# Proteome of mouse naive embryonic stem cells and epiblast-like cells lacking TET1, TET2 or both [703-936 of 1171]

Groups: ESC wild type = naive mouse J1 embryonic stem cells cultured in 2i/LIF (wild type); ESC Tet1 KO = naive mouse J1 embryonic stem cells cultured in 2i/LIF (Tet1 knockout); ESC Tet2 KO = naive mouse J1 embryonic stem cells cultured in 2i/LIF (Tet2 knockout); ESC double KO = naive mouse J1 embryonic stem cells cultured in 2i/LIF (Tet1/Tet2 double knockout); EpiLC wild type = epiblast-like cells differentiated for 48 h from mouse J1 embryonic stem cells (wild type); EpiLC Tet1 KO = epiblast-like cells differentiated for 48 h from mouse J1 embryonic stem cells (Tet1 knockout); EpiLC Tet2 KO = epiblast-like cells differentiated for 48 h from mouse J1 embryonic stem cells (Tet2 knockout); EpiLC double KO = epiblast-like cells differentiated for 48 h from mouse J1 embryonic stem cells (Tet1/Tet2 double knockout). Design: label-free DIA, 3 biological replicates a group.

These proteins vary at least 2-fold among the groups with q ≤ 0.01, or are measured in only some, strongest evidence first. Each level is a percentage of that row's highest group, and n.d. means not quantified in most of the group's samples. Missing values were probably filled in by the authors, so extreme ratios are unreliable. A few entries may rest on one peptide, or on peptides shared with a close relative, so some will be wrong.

symbol,protein_name,ESC wild type,ESC Tet1 KO,ESC Tet2 KO,ESC double KO,EpiLC wild type,EpiLC Tet1 KO,EpiLC Tet2 KO,EpiLC double KO
Crip1,Cysteine-rich protein 1,61,100,96,91,76,29,88,51
Rbm34,RNA-binding protein 34,74,49,67,58,86,72,100,93
Anxa3,Annexin A3,16,13,22,13,54,64,100,38
Wdr5,WD repeat-containing protein 5,65,84,63,100,49,55,56,60
Tdrd12,Putative ATP-dependent RNA helicase TDRD12,56,62,74,65,40,67,100,95
Sqle,Squalene monooxygenase,43,46,50,47,89,91,100,88
Dohh,Deoxyhypusine hydroxylase,50,45,47,49,86,86,100,73
Washc3,WASH complex subunit 3,89,73,87,100,93,13,18,19
Tdrp,Testis development-related protein,77,63,54,100,34,25,26,29
Cers4,Ceramide synthase 4,38,66,66,100,73,24,54,41
Fkbp15,FK506-binding protein 15,68,100,73,80,40,52,57,58
Lipt1,"Lipoyl amidotransferase LIPT1, mitochondrial",100,23,23,24,16,23,23,20
Nudt1,Oxidized purine nucleoside triphosphate hydrolase,59,40,46,66,47,65,100,71
Mtatp8,ATP synthase F(0) complex subunit 8,83,100,72,89,53,66,49,48
Morc1,MORC family CW-type zinc finger protein 1,100,93,95,98,15,19,38,24
Diablo,Diablo IAP-binding mitochondrial protein,58,78,76,100,44,25,39,36
Acyp1,Acylphosphatase-1,77,80,98,100,50,42,54,64
Klc4,Kinesin light chain 4,100,42,54,36,30,22,28,24
Hdhd5,Haloacid dehalogenase-like hydrolase domain-containing 5,76,98,86,100,39,39,44,49
Nisch,Nischarin,61,61,47,57,84,100,69,93
Prrc2b,Protein PRRC2B,100,91,89,80,49,49,62,48
Utp14b,U3 small nucleolar RNA-associated protein 14 homolog B,37,41,50,32,96,94,100,29
Acp6,Lysophosphatidic acid phosphatase type 6,71,100,71,92,48,56,48,60
Aars1,"Alanine--tRNA ligase, cytoplasmic",76,58,100,67,60,48,73,57
Usp22,Ubiquitin carboxyl-terminal hydrolase 22,50,43,42,49,100,87,76,88
Cog5,Conserved oligomeric Golgi complex subunit 5,92,100,54,70,37,35,27,29
Zfp292,Zinc finger protein 292,31,42,46,47,82,12,100,10
Ttc33,Tetratricopeptide repeat protein 33,45,31,40,33,93,96,100,69
Aip,AH receptor-interacting protein,100,46,84,63,90,80,96,76
Nol12,Nucleolar protein 12,58,48,96,38,91,100,91,86
Ada,Adenosine deaminase,72,82,54,100,49,40,37,47
Esco2,N-acetyltransferase ESCO2,78,100,75,91,46,55,67,60
Dhrs4,Dehydrogenase/reductase SDR family member 4,90,58,45,32,100,99,92,63
Cemip2,Cell surface hyaluronidase,63,72,52,45,92,100,90,90
Jmjd6,Bifunctional arginine demethylase and lysyl-hydroxylase JMJD6,48,61,63,61,99,92,100,93
Ndufa1,NADH dehydrogenase [ubiquinone] 1 alpha subcomplex subunit 1,53,100,57,67,38,66,37,48
Ddx50,ATP-dependent RNA helicase DDX50,96,94,100,84,55,46,65,54
Papss1,Bifunctional 3'-phosphoadenosine 5'-phosphosulfate synthase 1,70,88,59,100,32,48,40,45
Helb,DNA helicase B,100,90,100,81,42,54,62,44
Pea15,Astrocytic phosphoprotein PEA-15,21,12,51,49,100,86,99,82
Sap25,Sin3 associated polypeptide,76,99,59,100,12,63,16,11
Nle1,Notchless protein homolog 1,66,63,59,46,93,100,88,82
Diaph3,Protein diaphanous homolog 3,83,100,71,57,40,35,32,47
Stag1,Cohesin subunit SA-1,81,100,97,94,36,40,43,44
Ptprk,Receptor-type tyrosine-protein phosphatase kappa,44,100,18,46,28,23,32,52
Pou3f1,"POU domain, class 3, transcription factor 1",61,46,22,11,98,100,86,71
Golm1,Golgi membrane protein 1,42,85,100,92,51,69,61,65
Arl15,ADP-ribosylation factor-like protein 15,87,94,80,100,45,23,20,35
Lire1,LINE-1 retrotransposable element ORF1 protein,100,50,69,38,68,53,67,35
Wdr83,WD repeat domain-containing protein 83,100,24,21,22,23,19,26,17
Ndufv2,"NADH dehydrogenase [ubiquinone] flavoprotein 2, mitochondrial",74,100,72,75,64,68,51,50
Eif3k,Eukaryotic translation initiation factor 3 subunit K,34,30,69,68,90,100,92,99
Spint1,Kunitz-type protease inhibitor 1,28,40,90,100,23,17,22,20
C2cd5,C2 domain-containing protein 5,87,100,96,100,54,37,27,36
Tpm4,Tropomyosin alpha-4 chain,69,47,80,81,95,53,96,100
Dnmt3b,DNA (cytosine-5)-methyltransferase 3B,33,28,28,40,100,99,61,90
Acad9,"Complex I assembly factor ACAD9, mitochondrial",68,74,60,100,52,53,43,56
Ppic,Peptidyl-prolyl cis-trans isomerase C,56,77,61,100,33,64,63,43
Emc8,ER membrane protein complex subunit 8,53,48,49,64,88,73,100,84
Nom1,Nucleolar MIF4G domain-containing protein 1,70,50,19,26,100,90,94,91
Maoa,Amine oxidase [flavin-containing] A,100,73,61,68,58,55,53,48
Arhgef18,Rho guanine nucleotide exchange factor 18,92,72,100,72,57,47,66,61
Rcn2,Reticulocalbin-2,56,89,73,100,44,44,46,54
Clk1,Dual specificity protein kinase CLK1,31,28,49,65,100,84,75,78
Hk2,Hexokinase-2,83,100,97,80,52,58,60,49
Gltp,Glycolipid transfer protein,83,76,83,13,100,63,93,62
Stag2,Cohesin subunit SA-2,15,63,85,97,95,100,90,87
Knl1,Outer kinetochore KNL1 complex subunit KNL1,100,19,20,22,29,20,54,26
Mkrn1,E3 ubiquitin-protein ligase makorin-1,62,48,29,70,100,63,88,87
Rab5b,Ras-related protein Rab-5B,96,82,94,100,44,47,56,58
Nr2c2ap,Nuclear receptor 2C2-associated protein,18,47,54,100,57,60,41,41
Pc,"Pyruvate carboxylase, mitochondrial",82,47,38,88,100,80,56,99
Carhsp1,Calcium-regulated heat stable protein 1,49,59,56,63,80,96,87,100
Csrp1,Cysteine and glycine-rich protein 1,77,84,100,72,49,54,90,60
Apmap,Adipocyte plasma membrane-associated protein,86,90,92,100,62,51,52,37
Mogs,Mannosyl-oligosaccharide glucosidase,16,16,100,18,33,19,24,18
Twf1,Twinfilin-1,87,97,100,71,58,55,75,49
Spats2,Spermatogenesis-associated serine-rich protein 2,42,36,66,59,66,71,100,66
Tmppe,Transmembrane protein with metallophosphoesterase domain,45,100,53,99,28,38,37,39
Zmym3,Zinc finger MYM-type protein 3,34,100,70,31,26,21,17,31
Ctsz,Cathepsin Z,69,75,83,100,45,43,51,45
Oat,"Ornithine aminotransferase, mitochondrial",69,88,45,99,76,100,60,74
Dppa5a,Developmental pluripotency-associated protein 5A,78,100,73,92,48,48,61,59
Pir,Pirin,45,57,67,55,85,100,95,87
Atf7ip,Activating transcription factor 7-interacting protein 1,45,50,58,53,100,96,91,62
Lamp2,Lysosome-associated membrane glycoprotein 2,76,80,85,100,44,11,35,19
Hnrnph3,Heterogeneous nuclear ribonucleoprotein H3,45,65,73,81,87,80,79,100
Nipal1/Nipa2,Magnesium transporter NIPA3,40,53,70,69,96,100,83,93
Rwdd4,RWD domain-containing protein 4,56,48,73,58,74,69,100,94
Ndufa11,NADH dehydrogenase [ubiquinone] 1 alpha subcomplex subunit 11,83,100,73,80,52,70,43,65
Lmf1,Lipase maturation factor 1,41,53,70,69,97,100,82,93
Ndufb7,NADH dehydrogenase [ubiquinone] 1 beta subcomplex subunit 7,58,67,100,100,18,46,24,33
Mapk7,Mitogen-activated protein kinase 7,30,24,49,27,100,45,58,45
Sh3gl2,Endophilin-A1,81,83,70,100,46,45,51,47
Hmox2,Heme oxygenase 2,84,89,90,49,94,100,92,53
Zc3hav1,Zinc finger CCCH-type antiviral protein 1,72,100,98,100,36,38,36,35
Usp9x,Ubiquitin carboxyl-terminal hydrolase 9X,91,100,91,100,53,53,58,48
Lhpp,Phospholysine phosphohistidine inorganic pyrophosphate phosphatase,63,52,47,39,100,90,74,57
Sirt6,NAD-dependent protein deacylase sirtuin-6,100,68,75,70,52,50,46,48
Diaph2,Protein diaphanous homolog 2,75,100,84,95,45,60,41,54
Apobec3,DNA dC->dU-editing enzyme APOBEC-3,79,74,100,58,55,50,81,45
Pms1,"PMS1 homolog 1, mismatch repair system component",18,100,88,31,38,27,31,32
Dmd,Dystrophin Dp71a,100,87,90,93,58,46,42,45
Lyrm4,LYR motif-containing protein 4,57,52,43,39,85,100,82,13
Pecr,Peroxisomal trans-2-enoyl-CoA reductase,94,100,73,76,46,45,51,58
Terf2,Telomeric repeat-binding factor 2,88,81,100,96,40,40,42,54
Txlng,Gamma-taxilin,61,59,48,61,91,100,74,84
Wdr44,WD repeat-containing protein 44,73,100,94,86,80,36,78,93
Mideas,Mitotic deacetylase associated SANT domain protein,62,71,61,100,35,35,38,46
Hagh,"Hydroxyacylglutathione hydrolase, mitochondrial",100,80,89,74,70,47,77,59
Sfr1,Swi5-dependent recombination DNA repair protein 1 homolog,48,53,62,57,97,84,100,94
Coro7,Coronin-7,100,80,49,42,55,52,69,30
Dusp3,Dual specificity protein phosphatase 3,49,43,46,42,94,100,85,98
Naxd,ATP-dependent (S)-NAD(P)H-hydrate dehydratase,68,41,51,88,75,86,96,100
Tmx1,Thioredoxin-related transmembrane protein 1,72,49,88,57,94,65,100,63
Tsc22d1,TSC22 domain family protein 1,97,85,100,71,52,49,66,46
Ndufa3,NADH dehydrogenase [ubiquinone] 1 alpha subcomplex subunit 3,71,100,74,74,33,38,34,43
Rnf17,RING finger protein 17,34,35,63,47,32,63,100,95
Pgk1,Phosphoglycerate kinase 1,69,87,71,100,46,61,49,69
Atp5mk,"ATP synthase F(0) complex subunit k, mitochondrial",73,100,63,87,50,60,41,50
Eya3,Eyes absent homolog,63,59,49,60,99,91,100,92
Cmc2,COX assembly mitochondrial protein 2 homolog,66,70,94,100,55,37,51,46
Polr1c,DNA-directed RNA polymerases I and III subunit RPAC1,49,61,51,55,80,100,75,91
Ndufb8,"NADH dehydrogenase [ubiquinone] 1 beta subcomplex subunit 8, mitochondrial",72,100,62,67,53,66,41,45
Ttc13,Tetratricopeptide repeat domain 13,100,19,23,27,19,22,24,14
Parvb,Beta-parvin,89,100,89,87,32,22,35,22
Ndufv3,NADH:ubiquinone oxidoreductase core subunit V3,88,100,93,93,44,59,43,49
Q9D7E4,UPF0449 protein C19orf25 homolog,61,60,23,31,79,87,100,80
Mtf2,Metal-response element-binding transcription factor 2,88,100,99,91,46,48,56,56
Sgo2a,Shugoshin 2A,67,100,65,94,47,42,68,60
Znf592,Zinc finger protein 592,43,43,54,46,94,100,79,84
Phf11,PHD finger protein 11,96,85,86,100,31,42,55,68
Rigi,Antiviral innate immune response receptor RIG-I,83,70,100,86,28,28,69,44
Cetn2,Centrin-2,64,56,42,61,100,90,93,89
Cotl1,Coactosin-like protein,83,71,100,57,46,38,57,35
Akr1e2,"1,5-anhydro-D-fructose reductase",58,87,100,87,22,40,41,24
Polr2m,DNA-directed RNA polymerase II subunit GRINL1A,29,70,65,70,79,96,100,85
Hccs,Holocytochrome c-type synthase,75,100,68,82,51,48,47,45
Erlin1,Erlin-1,82,90,95,100,53,50,58,58
Atxn10,Ataxin-10,62,65,100,62,49,48,80,49
Tatdn1,Deoxyribonuclease TATDN1,49,40,100,23,62,22,73,23
Ttc4,Tetratricopeptide repeat protein 4,48,64,64,80,89,100,83,88
Poglut1,Protein O-glucosyltransferase 1,84,100,62,75,44,50,42,41
Arfgap2,ADP-ribosylation factor GTPase-activating protein 2,49,56,55,78,100,95,83,87
Gtpbp1,GTP-binding protein 1,60,51,77,49,80,79,100,70
Arvcf,Splicing regulator ARVCF,67,70,100,93,43,42,49,46
Ivns1abp,Influenza virus NS1A-binding protein homolog,46,52,62,62,68,46,100,61
Acadsb,"Short/branched chain specific acyl-CoA dehydrogenase, mitochondrial",100,94,80,91,57,45,52,45
Plcb4,"1-phosphatidylinositol 4,5-bisphosphate phosphodiesterase",100,98,85,75,61,34,49,42
Pex1,Peroxisomal ATPase PEX1,55,63,100,87,43,28,30,29
Znf467,Zinc finger protein 467,25,18,53,64,81,100,83,98
Ap2s1,AP-2 complex subunit sigma,57,100,45,69,68,42,47,31
Ciapin1,Anamorsin,69,46,70,59,86,65,100,79
Paip2b/Paip2,Polyadenylate-binding protein-interacting protein 2B,37,36,40,46,77,86,100,74
Rp2,Protein XRP2,72,91,82,100,49,57,53,69
Hexa,Beta-hexosaminidase subunit alpha,71,83,100,100,27,33,35,53
Comt,Catechol O-methyltransferase,31,88,91,100,24,26,56,50
Arxes1/Arxes2,Adipocyte-related X-chromosome expressed sequence 1,100,69,25,29,59,53,53,45
Tstd3,Thiosulfate sulfurtransferase/rhodanese-like domain-containing protein 3,53,45,100,97,17,16,30,18
Nmt2,Glycylpeptide N-tetradecanoyltransferase 2,88,91,72,100,59,56,56,50
Fam76b,Protein FAM76B,88,91,99,100,64,52,44,53
Aftph,Aftiphilin,45,38,69,79,69,68,100,95
Ufsp2,Ufm1-specific protease 2,81,34,88,71,96,75,85,100
Tuba3a,Tubulin alpha-3 chain,46,47,78,60,32,59,77,100
Aar2,Protein AAR2 homolog,35,29,38,47,61,100,69,74
Fdft1,Squalene synthase,53,51,65,46,77,84,100,83
Nsa2,Ribosome biogenesis protein NSA2 homolog,100,78,72,50,59,59,55,55
Gatd1,Glutamine amidotransferase-like class 1 domain-containing protein 1,100,66,81,77,55,50,61,50
Tusc3,Dolichyl-diphosphooligosaccharide--protein glycosyltransferase subunit TUSC3,30,48,23,20,100,80,61,77
Tada1,Transcriptional adapter 1,88,81,100,97,97,53,52,24
Wipi2,WD repeat domain phosphoinositide-interacting protein 2,55,55,39,45,76,100,81,78
Snap29,Synaptosomal-associated protein 29,83,94,87,100,50,46,49,48
Tfap4,Activator protein 4,65,48,36,24,100,67,77,23
Ecpas,Proteasome adapter and scaffold protein ECM29,49,66,60,68,86,95,84,100
N4bp3,NEDD4-binding protein 3,84,83,100,82,45,26,47,31
Rab4a,Ras-related protein Rab-4A,100,66,52,58,42,34,34,41
Usp28,Ubiquitin carboxyl-terminal hydrolase 28,49,59,73,65,65,65,100,82
Pcsk6,Proprotein convertase subtilisin/kexin type 6,46,51,53,100,23,33,34,27
Cyp20a1,Cytochrome P450 20A1,31,44,100,19,34,52,30,34
Fam3c,Protein FAM3C,47,54,52,59,92,85,100,72
Cask,Peripheral plasma membrane protein CASK,100,94,65,100,28,22,29,23
Chmp1a,Charged multivesicular body protein 1a,73,37,75,91,89,78,100,77
Slc12a7,Solute carrier family 12 member 7,73,100,93,90,40,36,33,55
Pgam2,Phosphoglycerate mutase 2,39,62,100,83,39,46,43,42
Pomp,Proteasome maturation protein,73,50,41,52,86,93,100,86
Fkbp8,Peptidyl-prolyl cis-trans isomerase FKBP8,76,49,82,63,93,68,100,94
Ehmt2,Histone-lysine N-methyltransferase EHMT2,56,53,45,60,100,82,78,89
Hmgb3,High mobility group protein B3,100,87,84,76,71,43,50,48
Stx5,Syntaxin-5,100,75,52,37,36,53,32,50
Maz,Myc-associated zinc finger protein,50,50,67,56,85,88,100,99
Dhrs1,Dehydrogenase/reductase SDR family member 1,100,83,77,96,53,47,48,54
Rpl37,Large ribosomal subunit protein eL37,38,40,56,49,70,80,67,100
Ncstn,Nicastrin,78,85,90,100,54,55,48,57
Triobp,TRIO and F-actin-binding protein,75,68,100,65,46,44,69,46
Iah1,Isoamyl acetate-hydrolyzing esterase 1 homolog,67,100,82,97,39,54,52,70
4931406C07Rik,Ester hydrolase C11orf54 homolog,100,74,81,58,52,53,45,50
Bcas3,BCAS3 microtubule associated cell migration factor,66,80,69,100,44,31,38,44
Cc2d1a,Coiled-coil and C2 domain-containing protein 1A,85,57,100,78,72,47,96,80
Stxbp3,Syntaxin-binding protein 3,82,89,96,100,49,56,53,57
Cox17,Cytochrome c oxidase copper chaperone,72,100,94,100,50,49,69,72
Triap1,TP53-regulated inhibitor of apoptosis 1,84,100,91,95,46,64,60,53
Cactin,Splicing factor Cactin,59,40,35,84,100,87,80,95
Rexo4,RNA exonuclease 4,50,38,40,48,68,100,69,66
Nol11,Nucleolar protein 11,100,71,49,45,56,59,63,56
Reep6,Receptor expression-enhancing protein 6,45,47,100,83,40,23,74,19
Amd2/Amd1,S-adenosylmethionine decarboxylase proenzyme 2,47,42,43,49,73,81,100,82
Bsg,Basigin,77,64,70,100,63,49,71,59
Manba,Beta-mannosidase,63,40,67,100,34,57,26,23
Ifitm2,Interferon-induced transmembrane protein 2,96,98,100,93,51,46,55,44
Thg1l,Probable tRNA(His) guanylyltransferase,52,45,49,36,88,100,87,80
Ercc6,DNA excision repair protein ERCC-6,56,100,65,76,27,43,28,26
Galnt2,Polypeptide N-acetylgalactosaminyltransferase 2,85,100,67,97,56,35,37,39
Usp30,Ubiquitin carboxyl-terminal hydrolase 30,85,100,85,95,49,50,32,32
Eif4ebp1,Eukaryotic translation initiation factor 4E-binding protein 1,28,28,40,100,28,25,37,31
Selenoh,Selenoprotein H,44,44,49,68,76,87,82,100
5730507C01Rik,RIKEN cDNA 5730507C01 gene,78,100,96,96,73,41,53,73
Tom1l1,TOM1-like protein 1,68,93,91,100,43,32,31,26
Coq4,"Ubiquinone biosynthesis protein COQ4 homolog, mitochondrial",31,60,28,39,66,100,57,65
Pole,DNA polymerase epsilon catalytic subunit A,65,63,49,77,79,98,87,100
Cbll1,E3 ubiquitin-protein ligase Hakai,82,100,77,62,39,19,46,44
Rab11fip5,Rab11 family-interacting protein 5,48,100,58,57,27,41,35,31
Epha4,Ephrin type-A receptor 4,41,51,53,60,88,88,93,100
Flnc,Filamin-C,30,56,58,38,86,100,83,71
Stx8,Syntaxin-8,76,86,100,79,47,47,60,33
Ark2n,Arkadia (RNF111) N-terminal like PKA signaling regulator 2N,100,53,23,19,38,32,61,62
Kdsr,3-ketodihydrosphingosine reductase,100,39,30,53,36,39,33,34
Chmp2b,Charged multivesicular body protein 2b,87,100,75,98,58,50,41,48
Ehmt1,Histone-lysine N-methyltransferase EHMT1,62,55,51,48,100,91,77,86
Aspm,Abnormal spindle-like microcephaly-associated protein homolog,100,33,20,30,38,34,51,41
Cfap44,Cilia- and flagella-associated protein 44,32,58,66,69,100,90,83,86
Erich1,Glutamate rich 1,90,39,100,87,70,55,82,64
Memo1,Protein MEMO1,65,47,45,57,81,93,100,87
Ctps2,CTP synthase 2,49,46,57,60,100,97,99,98
Fam162a,Protein FAM162A,65,76,73,100,50,54,54,70